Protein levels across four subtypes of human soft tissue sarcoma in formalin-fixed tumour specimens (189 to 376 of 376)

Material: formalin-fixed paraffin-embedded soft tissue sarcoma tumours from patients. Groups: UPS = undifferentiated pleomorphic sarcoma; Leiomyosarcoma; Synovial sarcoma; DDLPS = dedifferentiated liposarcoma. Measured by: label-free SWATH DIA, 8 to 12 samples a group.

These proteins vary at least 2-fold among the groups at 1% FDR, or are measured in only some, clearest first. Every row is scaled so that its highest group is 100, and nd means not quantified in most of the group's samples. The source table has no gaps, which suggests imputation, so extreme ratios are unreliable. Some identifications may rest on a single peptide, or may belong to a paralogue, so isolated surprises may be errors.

DDAH2 (Putative hydrolase DDAH2): UPS = 45, Leiomyosarcoma = 23, Synovial sarcoma = 100, DDLPS = 38; MACROH2A1 (Core histone macro-H2A.1): UPS = 60, Leiomyosarcoma = 71, Synovial sarcoma = 100, DDLPS = 42; LRRC47 (Leucine-rich repeat-containing protein 47): UPS = 60, Leiomyosarcoma = 45, Synovial sarcoma = 100, DDLPS = 56; DPYSL4 (Dihydropyrimidinase-related protein 4): UPS = 41, Leiomyosarcoma = 100, Synovial sarcoma = 45, DDLPS = 46; GMFG (Glia maturation factor gamma): UPS = 100, Leiomyosarcoma = 39, Synovial sarcoma = 47, DDLPS = 59; NT5C2 (Cytosolic purine 5'-nucleotidase): UPS = 35, Leiomyosarcoma = 100, Synovial sarcoma = 59, DDLPS = 61; PEPD (Xaa-Pro dipeptidase): UPS = 100, Leiomyosarcoma = 46, Synovial sarcoma = 39, DDLPS = 60; GMFB (Glia maturation factor beta): UPS = 77, Leiomyosarcoma = 46, Synovial sarcoma = 100, DDLPS = 63.
KHSRP (Far upstream element-binding protein 2): UPS = 48, Leiomyosarcoma = 42, Synovial sarcoma = 100, DDLPS = 31; SNRNP70 (U1 small nuclear ribonucleoprotein 70 kDa): UPS = 34, Leiomyosarcoma = 56, Synovial sarcoma = 100, DDLPS = 42; ATP6V1D (V-type proton ATPase subunit D): UPS = 36, Leiomyosarcoma = 100, Synovial sarcoma = 34, DDLPS = 34; MYH10 (Myosin-10): UPS = 51, Leiomyosarcoma = 100, Synovial sarcoma = 43, DDLPS = 52; NPTN (Neuroplastin): UPS = 46, Leiomyosarcoma = 100, Synovial sarcoma = 52, DDLPS = 48; ELAVL1 (ELAV-like protein 1): UPS = 46, Leiomyosarcoma = 52, Synovial sarcoma = 100, DDLPS = 42; MSRB3 (Methionine-R-sulfoxide reductase B3): UPS = 49, Leiomyosarcoma = 100, Synovial sarcoma = 66, DDLPS = 72; PRDX6 (Peroxiredoxin-6): UPS = 45, Leiomyosarcoma = 100, Synovial sarcoma = 52, DDLPS = 36.
U2AF2 (Splicing factor U2AF 65 kDa subunit): UPS = 55, Leiomyosarcoma = 39, Synovial sarcoma = 100, DDLPS = 39; SRP14 (Signal recognition particle 14 kDa protein): UPS = 40, Leiomyosarcoma = 56, Synovial sarcoma = 100, DDLPS = 43; TRIM28 (Transcription intermediary factor 1-beta): UPS = 44, Leiomyosarcoma = 53, Synovial sarcoma = 100, DDLPS = 50; EEF2 (Elongation factor 2): UPS = 100, Leiomyosarcoma = 45, Synovial sarcoma = 89, DDLPS = 70; ZNF207 (BUB3-interacting and GLEBS motif-containing protein ZNF207): UPS = 48, Leiomyosarcoma = 54, Synovial sarcoma = 100, DDLPS = 59; BLOC1S1 (Biogenesis of lysosome-related organelles complex 1 subunit 1): UPS = 44, Leiomyosarcoma = 100, Synovial sarcoma = 61, DDLPS = 52; NAGK (N-acetyl-D-glucosamine kinase): UPS = 100, Leiomyosarcoma = 53, Synovial sarcoma = 46, DDLPS = 73; PLD3 (5'-3' exonuclease PLD3): UPS = 100, Leiomyosarcoma = 40, Synovial sarcoma = 57, DDLPS = 66.
LAMC1 (Laminin subunit gamma-1): UPS = 31, Leiomyosarcoma = 100, Synovial sarcoma = 34, DDLPS = 50; ANXA4 (Annexin A4): UPS = 100, Leiomyosarcoma = 69, Synovial sarcoma = 39, DDLPS = 70; MRC2 (C-type mannose receptor 2): UPS = 87, Leiomyosarcoma = 38, Synovial sarcoma = 100, DDLPS = 65; H1-4 (Histone H1.4): UPS = 43, Leiomyosarcoma = 63, Synovial sarcoma = 100, DDLPS = 37; GNG2 (Guanine nucleotide-binding protein G(I)/G(S)/G(O) subunit gamma-2): UPS = 91, Leiomyosarcoma = 65, Synovial sarcoma = 35, DDLPS = 100; TPI1 (Triosephosphate isomerase): UPS = 49, Leiomyosarcoma = 77, Synovial sarcoma = 100, DDLPS = 38; PSMB9 (Proteasome subunit beta type-9): UPS = 99, Leiomyosarcoma = 100, Synovial sarcoma = 45, DDLPS = 93; GNG10 (Guanine nucleotide-binding protein G(I)/G(S)/G(O) subunit gamma-10): UPS = 100, Leiomyosarcoma = 37, Synovial sarcoma = 96, DDLPS = 56.
SET (Protein SET): UPS = 50, Leiomyosarcoma = 41, Synovial sarcoma = 100, DDLPS = 41; ACTR2 (Actin-related protein 2): UPS = 100, Leiomyosarcoma = 47, Synovial sarcoma = 43, DDLPS = 57; ALDH1B1 (Aldehyde dehydrogenase X, mitochondrial): UPS = 41, Leiomyosarcoma = 100, Synovial sarcoma = 38, DDLPS = 45; NAXE (NAD(P)H-hydrate epimerase): UPS = 53, Leiomyosarcoma = 99, Synovial sarcoma = 100, DDLPS = 48; SRSF7 (Serine/arginine-rich splicing factor 7): UPS = 41, Leiomyosarcoma = 54, Synovial sarcoma = 100, DDLPS = 35; CPVL (Probable serine carboxypeptidase CPVL): UPS = 100, Leiomyosarcoma = 49, Synovial sarcoma = 40, DDLPS = 73; ARPC4 (Actin-related protein 2/3 complex subunit 4): UPS = 100, Leiomyosarcoma = 44, Synovial sarcoma = 41, DDLPS = 69; KPNA4 (Importin subunit alpha-3): UPS = 56, Leiomyosarcoma = 100, Synovial sarcoma = 45, DDLPS = 62.
ZYX (Zyxin): UPS = 91, Leiomyosarcoma = 100, Synovial sarcoma = 43, DDLPS = 54; AKR1B1 (Aldo-keto reductase family 1 member B1): UPS = 100, Leiomyosarcoma = 41, Synovial sarcoma = 62, DDLPS = 89; SYPL1 (Synaptophysin-like protein 1): UPS = 64, Leiomyosarcoma = 100, Synovial sarcoma = 44, DDLPS = 41; ANK1 (Ankyrin-1): UPS = 49, Leiomyosarcoma = 100, Synovial sarcoma = 42, DDLPS = 54; HNRNPM (Heterogeneous nuclear ribonucleoprotein M): UPS = 51, Leiomyosarcoma = 46, Synovial sarcoma = 100, DDLPS = 44; CLIC3 (Chloride intracellular channel protein 3): UPS = 40, Leiomyosarcoma = 53, Synovial sarcoma = 100, DDLPS = 46; MIF (Macrophage migration inhibitory factor): UPS = 46, Leiomyosarcoma = 100, Synovial sarcoma = 97, DDLPS = 42; HNRNPK (Heterogeneous nuclear ribonucleoprotein K): UPS = 45, Leiomyosarcoma = 42, Synovial sarcoma = 100, DDLPS = 41.
GSN (Gelsolin): UPS = 100, Leiomyosarcoma = 98, Synovial sarcoma = 40, DDLPS = 57; ACO2 (Aconitate hydratase, mitochondrial): UPS = 67, Leiomyosarcoma = 70, Synovial sarcoma = 100, DDLPS = 45; TPP2 (Tripeptidyl-peptidase 2): UPS = 38, Leiomyosarcoma = 100, Synovial sarcoma = 46, DDLPS = 50; KHDRBS1 (KH domain-containing, RNA-binding, signal transduction-associated protein 1): UPS = 37, Leiomyosarcoma = 46, Synovial sarcoma = 100, DDLPS = 49; HSPB7 (Heat shock protein beta-7): UPS = 43, Leiomyosarcoma = 100, Synovial sarcoma = 40, DDLPS = 39; GLRX (Glutaredoxin-1): UPS = 100, Leiomyosarcoma = 76, Synovial sarcoma = 43, DDLPS = 64; PSMD5 (26S proteasome non-ATPase regulatory subunit 5): UPS = 74, Leiomyosarcoma = 50, Synovial sarcoma = 100, DDLPS = 66; IMPDH1 (Inosine-5'-monophosphate dehydrogenase 1): UPS = 78, Leiomyosarcoma = 36, Synovial sarcoma = 52, DDLPS = 100.
EFHD2 (EF-hand domain-containing protein D2): UPS = 100, Leiomyosarcoma = 39, Synovial sarcoma = 64, DDLPS = 84; DBN1 (Drebrin): UPS = 60, Leiomyosarcoma = 39, Synovial sarcoma = 100, DDLPS = 50; PDLIM5 (PDZ and LIM domain protein 5): UPS = 52, Leiomyosarcoma = 100, Synovial sarcoma = 64, DDLPS = 45; HDGFL3 (Hepatoma-derived growth factor-related protein 3): UPS = 45, Leiomyosarcoma = 64, Synovial sarcoma = 100, DDLPS = 45; TMSB10 (Thymosin beta-10): UPS = 77, Leiomyosarcoma = 83, Synovial sarcoma = 35, DDLPS = 100; DDX39A (ATP-dependent RNA helicase DDX39A): UPS = 58, Leiomyosarcoma = 44, Synovial sarcoma = 100, DDLPS = 50; IL4I1 (L-amino-acid oxidase): UPS = 100, Leiomyosarcoma = 44, Synovial sarcoma = 45, DDLPS = 58; FCER1G (High affinity immunoglobulin epsilon receptor subunit gamma): UPS = 100, Leiomyosarcoma = 34, Synovial sarcoma = 29, DDLPS = 55.
GLO1 (Lactoylglutathione lyase): UPS = 49, Leiomyosarcoma = 56, Synovial sarcoma = 100, DDLPS = 45; CSRP2 (Cysteine and glycine-rich protein 2): UPS = 54, Leiomyosarcoma = 100, Synovial sarcoma = 45, DDLPS = 50; HNRNPA3 (Heterogeneous nuclear ribonucleoprotein A3): UPS = 44, Leiomyosarcoma = 57, Synovial sarcoma = 100, DDLPS = 44; PSMD7 (26S proteasome non-ATPase regulatory subunit 7): UPS = 57, Leiomyosarcoma = 100, Synovial sarcoma = 42, DDLPS = 54; FKBP3 (Peptidyl-prolyl cis-trans isomerase FKBP3): UPS = 49, Leiomyosarcoma = 53, Synovial sarcoma = 100, DDLPS = 45; SAE1 (SUMO-activating enzyme subunit 1): UPS = 55, Leiomyosarcoma = 52, Synovial sarcoma = 100, DDLPS = 45; PUS7 (Pseudouridylate synthase 7 homolog): UPS = 43, Leiomyosarcoma = 43, Synovial sarcoma = 33, DDLPS = 100; MAP1B (Microtubule-associated protein 1B): UPS = 53, Leiomyosarcoma = 100, Synovial sarcoma = 40, DDLPS = 60.
VWA1 (von Willebrand factor A domain-containing protein 1): UPS = 43, Leiomyosarcoma = 100, Synovial sarcoma = 50, DDLPS = 53; C1QBP (Complement component 1 Q subcomponent-binding protein, mitochondrial): UPS = 55, Leiomyosarcoma = 45, Synovial sarcoma = 100, DDLPS = 50; HMGB1 (High mobility group protein B1): UPS = 52, Leiomyosarcoma = 56, Synovial sarcoma = 100, DDLPS = 46; IQGAP2 (Ras GTPase-activating-like protein IQGAP2): UPS = 100, Leiomyosarcoma = 61, Synovial sarcoma = 43, DDLPS = 79; CLTA (Clathrin light chain A): UPS = 88, Leiomyosarcoma = 81, Synovial sarcoma = 47, DDLPS = 100; APEX1 (DNA repair nuclease/redox regulator APEX1): UPS = 56, Leiomyosarcoma = 46, Synovial sarcoma = 100, DDLPS = 53; SNAP29 (Synaptosomal-associated protein 29): UPS = 55, Leiomyosarcoma = 100, Synovial sarcoma = 48, DDLPS = 54; ZNF326 (DBIRD complex subunit ZNF326): UPS = 67, Leiomyosarcoma = 100, Synovial sarcoma = 45, DDLPS = 65.
HDGF (Hepatoma-derived growth factor): UPS = 51, Leiomyosarcoma = 41, Synovial sarcoma = 100, DDLPS = 45; NPM1 (Nucleophosmin): UPS = 50, Leiomyosarcoma = 51, Synovial sarcoma = 100, DDLPS = 35; RAP2B (Ras-related protein Rap-2b): UPS = 100, Leiomyosarcoma = 58, Synovial sarcoma = 39, DDLPS = 70; SRP9 (Signal recognition particle 9 kDa protein): UPS = 46, Leiomyosarcoma = 59, Synovial sarcoma = 100, DDLPS = 50; GATAD2B (Transcriptional repressor p66-beta): UPS = 61, Leiomyosarcoma = 49, Synovial sarcoma = 33, DDLPS = 100; ACTR3 (Actin-related protein 3): UPS = 100, Leiomyosarcoma = 46, Synovial sarcoma = 42, DDLPS = 52; ILF2 (Interleukin enhancer-binding factor 2): UPS = 41, Leiomyosarcoma = 45, Synovial sarcoma = 100, DDLPS = 58; HSPH1 (Heat shock protein 105 kDa): UPS = 46, Leiomyosarcoma = 74, Synovial sarcoma = 100, DDLPS = 44.
ACYP1 (Acylphosphatase-1): UPS = 48, Leiomyosarcoma = 100, Synovial sarcoma = 49, DDLPS = 47; VIM (Vimentin): UPS = 100, Leiomyosarcoma = 40, Synovial sarcoma = 61, DDLPS = 66; ATP6V1A (V-type proton ATPase catalytic subunit A): UPS = 100, Leiomyosarcoma = 45, Synovial sarcoma = 47, DDLPS = 58; PRDX2 (Peroxiredoxin-2): UPS = 41, Leiomyosarcoma = 73, Synovial sarcoma = 100, DDLPS = 39; ANP32B (Acidic leucine-rich nuclear phosphoprotein 32 family member B): UPS = 59, Leiomyosarcoma = 46, Synovial sarcoma = 100, DDLPS = 56; YES1 (Tyrosine-protein kinase Yes): UPS = 48, Leiomyosarcoma = 65, Synovial sarcoma = 42, DDLPS = 100; SRSF1 (Serine/arginine-rich splicing factor 1): UPS = 42, Leiomyosarcoma = 52, Synovial sarcoma = 100, DDLPS = 45; SNRPD3 (Small nuclear ribonucleoprotein Sm D3): UPS = 41, Leiomyosarcoma = 49, Synovial sarcoma = 100, DDLPS = 50.
YARS1 (Tyrosine--tRNA ligase, cytoplasmic): UPS = 40, Leiomyosarcoma = 100, Synovial sarcoma = 44, DDLPS = 54; TPM4 (Tropomyosin alpha-4 chain): UPS = 60, Leiomyosarcoma = 100, Synovial sarcoma = 44, DDLPS = 46; ARPC2 (Actin-related protein 2/3 complex subunit 2): UPS = 100, Leiomyosarcoma = 53, Synovial sarcoma = 43, DDLPS = 57; RAB23 (Ras-related protein Rab-23): UPS = 60, Leiomyosarcoma = 100, Synovial sarcoma = 46, DDLPS = 85; CDK4 (Cyclin-dependent kinase 4): UPS = 44, Leiomyosarcoma = 45, Synovial sarcoma = 44, DDLPS = 100; LAIR1 (Leukocyte-associated immunoglobulin-like receptor 1): UPS = 95, Leiomyosarcoma = 70, Synovial sarcoma = 39, DDLPS = 100; RPLP0 (Large ribosomal subunit protein uL10): UPS = 95, Leiomyosarcoma = 48, Synovial sarcoma = 100, DDLPS = 60; RFC3 (Replication factor C subunit 3): UPS = 100, Leiomyosarcoma = 43, Synovial sarcoma = 38, DDLPS = 86.
THY1 (Thy-1 membrane glycoprotein): UPS = 83, Leiomyosarcoma = 36, Synovial sarcoma = 64, DDLPS = 100; CHMP4A (Charged multivesicular body protein 4a): UPS = 100, Leiomyosarcoma = 42, Synovial sarcoma = 38, DDLPS = 95; SNX2 (Sorting nexin-2): UPS = 100, Leiomyosarcoma = 46, Synovial sarcoma = 54, DDLPS = 64; HINT1 (Adenosine 5'-monophosphoramidase HINT1): UPS = 52, Leiomyosarcoma = 100, Synovial sarcoma = 47, DDLPS = 48; COL4A1 (Collagen alpha-1(IV) chain): UPS = 37, Leiomyosarcoma = 100, Synovial sarcoma = 43, DDLPS = 42; GSTP1 (Glutathione S-transferase P): UPS = 41, Leiomyosarcoma = 64, Synovial sarcoma = 100, DDLPS = 43; TES (Testin): UPS = 49, Leiomyosarcoma = 100, Synovial sarcoma = 39, DDLPS = 53; DTYMK (Thymidylate kinase): UPS = 44, Leiomyosarcoma = 100, Synovial sarcoma = 48, DDLPS = 61.
COL4A2 (Collagen alpha-2(IV) chain): UPS = 46, Leiomyosarcoma = 100, Synovial sarcoma = 47, DDLPS = 52; PARVA (Alpha-parvin): UPS = 44, Leiomyosarcoma = 100, Synovial sarcoma = 44, DDLPS = 60; YWHAH (14-3-3 protein eta): UPS = 74, Leiomyosarcoma = 100, Synovial sarcoma = 47, DDLPS = 60; ITGB2 (Integrin beta-2): UPS = 100, Leiomyosarcoma = 52, Synovial sarcoma = 40, DDLPS = 58; SNRPA1 (U2 small nuclear ribonucleoprotein A'): UPS = 57, Leiomyosarcoma = 48, Synovial sarcoma = 100, DDLPS = 55; ALDOA (Fructose-bisphosphate aldolase A): UPS = 60, Leiomyosarcoma = 100, Synovial sarcoma = 37, DDLPS = 38; HNRNPA2B1 (Heterogeneous nuclear ribonucleoproteins A2/B1): UPS = 71, Leiomyosarcoma = 45, Synovial sarcoma = 100, DDLPS = 46; LAMP2 (Lysosome-associated membrane glycoprotein 2): UPS = 100, Leiomyosarcoma = 47, Synovial sarcoma = 45, DDLPS = 74.
COTL1 (Coactosin-like protein): UPS = 100, Leiomyosarcoma = 58, Synovial sarcoma = 39, DDLPS = 92; PEBP1 (Phosphatidylethanolamine-binding protein 1): UPS = 45, Leiomyosarcoma = 74, Synovial sarcoma = 100, DDLPS = 51; APOL2 (Apolipoprotein L2): UPS = 100, Leiomyosarcoma = 91, Synovial sarcoma = 43, DDLPS = 75; ARHGDIB (Rho GDP-dissociation inhibitor 2): UPS = 100, Leiomyosarcoma = 56, Synovial sarcoma = 44, DDLPS = 65; SERPINH1 (Serpin H1): UPS = 72, Leiomyosarcoma = 42, Synovial sarcoma = 54, DDLPS = 100; SEPTIN2 (Septin-2): UPS = 68, Leiomyosarcoma = 48, Synovial sarcoma = 100, DDLPS = 60; PRDX5 (Peroxiredoxin-5, mitochondrial): UPS = 75, Leiomyosarcoma = 50, Synovial sarcoma = 100, DDLPS = 51; COMMD9 (COMM domain-containing protein 9): UPS = 40, Leiomyosarcoma = 100, Synovial sarcoma = 59, DDLPS = 38.
CDK2 (Cyclin-dependent kinase 2): UPS = 70, Leiomyosarcoma = 74, Synovial sarcoma = 40, DDLPS = 100; PGAM1 (Phosphoglycerate mutase 1): UPS = 69, Leiomyosarcoma = 52, Synovial sarcoma = 100, DDLPS = 47; CTSD (Cathepsin D): UPS = 100, Leiomyosarcoma = 45, Synovial sarcoma = 40, DDLPS = 60; CFDP1 (Craniofacial development protein 1): UPS = 44, Leiomyosarcoma = 58, Synovial sarcoma = 100, DDLPS = 46; LDHB (L-lactate dehydrogenase B chain): UPS = 56, Leiomyosarcoma = 88, Synovial sarcoma = 100, DDLPS = 43; H2AC21 (Histone H2A type 2-B): UPS = 53, Leiomyosarcoma = 55, Synovial sarcoma = 100, DDLPS = 47; TERF2IP (Telomeric repeat-binding factor 2-interacting protein 1): UPS = 42, Leiomyosarcoma = 71, Synovial sarcoma = 44, DDLPS = 100; SGSH (N-sulphoglucosamine sulphohydrolase): UPS = 74, Leiomyosarcoma = 48, Synovial sarcoma = 100, DDLPS = 56.
CRIP2 (Cysteine-rich protein 2): UPS = 50, Leiomyosarcoma = 65, Synovial sarcoma = 100, DDLPS = 50; IAH1 (Isoamyl acetate-hydrolyzing esterase 1 homolog): UPS = 57, Leiomyosarcoma = 61, Synovial sarcoma = 100, DDLPS = 45; RDX (Radixin): UPS = 100, Leiomyosarcoma = 73, Synovial sarcoma = 46, DDLPS = 50; CPNE1 (Copine-1): UPS = 67, Leiomyosarcoma = 44, Synovial sarcoma = 100, DDLPS = 46; CRK (Adapter molecule crk): UPS = 58, Leiomyosarcoma = 50, Synovial sarcoma = 100, DDLPS = 62; TUBB4A (Tubulin beta-4A chain): UPS = 52, Leiomyosarcoma = 64, Synovial sarcoma = 100, DDLPS = 47; IMPDH2 (Inosine-5'-monophosphate dehydrogenase 2): UPS = 49, Leiomyosarcoma = 48, Synovial sarcoma = 100, DDLPS = 56; ABHD14B (Putative protein-lysine deacylase ABHD14B): UPS = 46, Leiomyosarcoma = 52, Synovial sarcoma = 100, DDLPS = 57.
TLN1 (Talin-1): UPS = 100, Leiomyosarcoma = 76, Synovial sarcoma = 49, DDLPS = 52; EMD (Emerin): UPS = 53, Leiomyosarcoma = 100, Synovial sarcoma = 74, DDLPS = 44; HNRNPUL1 (Heterogeneous nuclear ribonucleoprotein U-like protein 1): UPS = 53, Leiomyosarcoma = 50, Synovial sarcoma = 100, DDLPS = 49; KCMF1 (E3 ubiquitin-protein ligase KCMF1): UPS = 53, Leiomyosarcoma = 100, Synovial sarcoma = 49, DDLPS = 47; ARHGAP1 (Rho GTPase-activating protein 1): UPS = 100, Leiomyosarcoma = 86, Synovial sarcoma = 48, DDLPS = 70; SFPQ (Splicing factor, proline- and glutamine-rich): UPS = 52, Leiomyosarcoma = 51, Synovial sarcoma = 100, DDLPS = 47; NPEPL1 (Probable aminopeptidase NPEPL1): UPS = 100, Leiomyosarcoma = 55, Synovial sarcoma = 50, DDLPS = 58; CPPED1 (Serine/threonine-protein phosphatase CPPED1): UPS = 49, Leiomyosarcoma = 100, Synovial sarcoma = 55, DDLPS = 44.
GLTP (Glycolipid transfer protein): UPS = 46, Leiomyosarcoma = 48, Synovial sarcoma = 100, DDLPS = 55; PCSK1N (ProSAAS): UPS = 99, Leiomyosarcoma = 42, Synovial sarcoma = 66, DDLPS = 100; UBR4 (E3 ubiquitin-protein ligase UBR4): UPS = 94, Leiomyosarcoma = 78, Synovial sarcoma = 49, DDLPS = 100; SDHB (Succinate dehydrogenase [ubiquinone] iron-sulfur subunit, mitochondrial): UPS = 47, Leiomyosarcoma = 100, Synovial sarcoma = 54, DDLPS = 63; AKR7A2 (Aflatoxin B1 aldehyde reductase member 2): UPS = 62, Leiomyosarcoma = 48, Synovial sarcoma = 100, DDLPS = 54; LGMN (Legumain): UPS = 100, Leiomyosarcoma = 54, Synovial sarcoma = 47, DDLPS = 92; LSM7 (U6 snRNA-associated Sm-like protein LSm7): UPS = 63, Leiomyosarcoma = 45, Synovial sarcoma = 100, DDLPS = 48; TPM3 (Tropomyosin alpha-3 chain): UPS = 100, Leiomyosarcoma = 43, Synovial sarcoma = 56, DDLPS = 49.
NXN (Nucleoredoxin): UPS = 49, Leiomyosarcoma = 64, Synovial sarcoma = 100, DDLPS = 62; GNAI2 (Guanine nucleotide-binding protein G(i) subunit alpha-2): UPS = 100, Leiomyosarcoma = 48, Synovial sarcoma = 80, DDLPS = 67; TBCA (Tubulin-specific chaperone A): UPS = 50, Leiomyosarcoma = 100, Synovial sarcoma = 66, DDLPS = 59; TBL1XR1 (F-box-like/WD repeat-containing protein TBL1XR1): UPS = 73, Leiomyosarcoma = 100, Synovial sarcoma = 45, DDLPS = 77; DDT (D-dopachrome decarboxylase): UPS = 48, Leiomyosarcoma = 100, Synovial sarcoma = 72, DDLPS = 46; NID2 (Nidogen-2): UPS = 51, Leiomyosarcoma = 100, Synovial sarcoma = 46, DDLPS = 56; PLTP (Phospholipid transfer protein): UPS = 100, Leiomyosarcoma = 56, Synovial sarcoma = 49, DDLPS = 74; RPS29 (Small ribosomal subunit protein uS14): UPS = 46, Leiomyosarcoma = 51, Synovial sarcoma = 100, DDLPS = 49.
HLA-C (HLA class I histocompatibility antigen, C alpha chain): UPS = 91, Leiomyosarcoma = 100, Synovial sarcoma = 46, DDLPS = 97; FAM169A (Soluble lamin-associated protein of 75 kDa): UPS = 76, Leiomyosarcoma = 73, Synovial sarcoma = 46, DDLPS = 100; H1-5 (Histone H1.5): UPS = 60, Leiomyosarcoma = 65, Synovial sarcoma = 100, DDLPS = 46; PUM1 (Pumilio homolog 1): UPS = 47, Leiomyosarcoma = 77, Synovial sarcoma = 53, DDLPS = 100; RECQL (ATP-dependent DNA helicase Q1): UPS = 63, Leiomyosarcoma = 44, Synovial sarcoma = 60, DDLPS = 100; HDDC3 (Guanosine-3',5'-bis(diphosphate) 3'-pyrophosphohydrolase MESH1): UPS = 44, Leiomyosarcoma = 51, Synovial sarcoma = 100, DDLPS = 98; NAMPT (Nicotinamide phosphoribosyltransferase): UPS = 100, Leiomyosarcoma = 58, Synovial sarcoma = 49, DDLPS = 57; RBMX (RNA-binding motif protein, X chromosome): UPS = 48, Leiomyosarcoma = 57, Synovial sarcoma = 100, DDLPS = 57.
FLYWCH2 (FLYWCH family member 2): UPS = 50, Leiomyosarcoma = 84, Synovial sarcoma = 100, DDLPS = 65; IGKV3-15 (Immunoglobulin kappa variable 3-15): UPS = 77, Leiomyosarcoma = 63, Synovial sarcoma = 48, DDLPS = 100; SRSF4 (Serine/arginine-rich splicing factor 4): UPS = 49, Leiomyosarcoma = 64, Synovial sarcoma = 100, DDLPS = 59; ARPC3 (Actin-related protein 2/3 complex subunit 3): UPS = 100, Leiomyosarcoma = 58, Synovial sarcoma = 48, DDLPS = 61; MAP7D1 (MAP7 domain-containing protein 1): UPS = 67, Leiomyosarcoma = 68, Synovial sarcoma = 49, DDLPS = 100; EEF1G (Elongation factor 1-gamma): UPS = 100, Leiomyosarcoma = 49, Synovial sarcoma = 54, DDLPS = 66; CDKN2A (Cyclin-dependent kinase inhibitor 2A): UPS = 72, Leiomyosarcoma = 57, Synovial sarcoma = 50, DDLPS = 100; LAMA5 (Laminin subunit alpha-5): UPS = 47, Leiomyosarcoma = 100, Synovial sarcoma = 50, DDLPS = 60.
C8G (Complement component C8 gamma chain): UPS = 59, Leiomyosarcoma = 100, Synovial sarcoma = 49, DDLPS = 79; MATR3 (Matrin-3): UPS = 48, Leiomyosarcoma = 49, Synovial sarcoma = 100, DDLPS = 51; HLA-DPA1 (HLA class II histocompatibility antigen, DP alpha 1 chain): UPS = 100, Leiomyosarcoma = 71, Synovial sarcoma = 49, DDLPS = 73; LSP1 (Lymphocyte-specific protein 1): UPS = 100, Leiomyosarcoma = 50, Synovial sarcoma = 53, DDLPS = 52.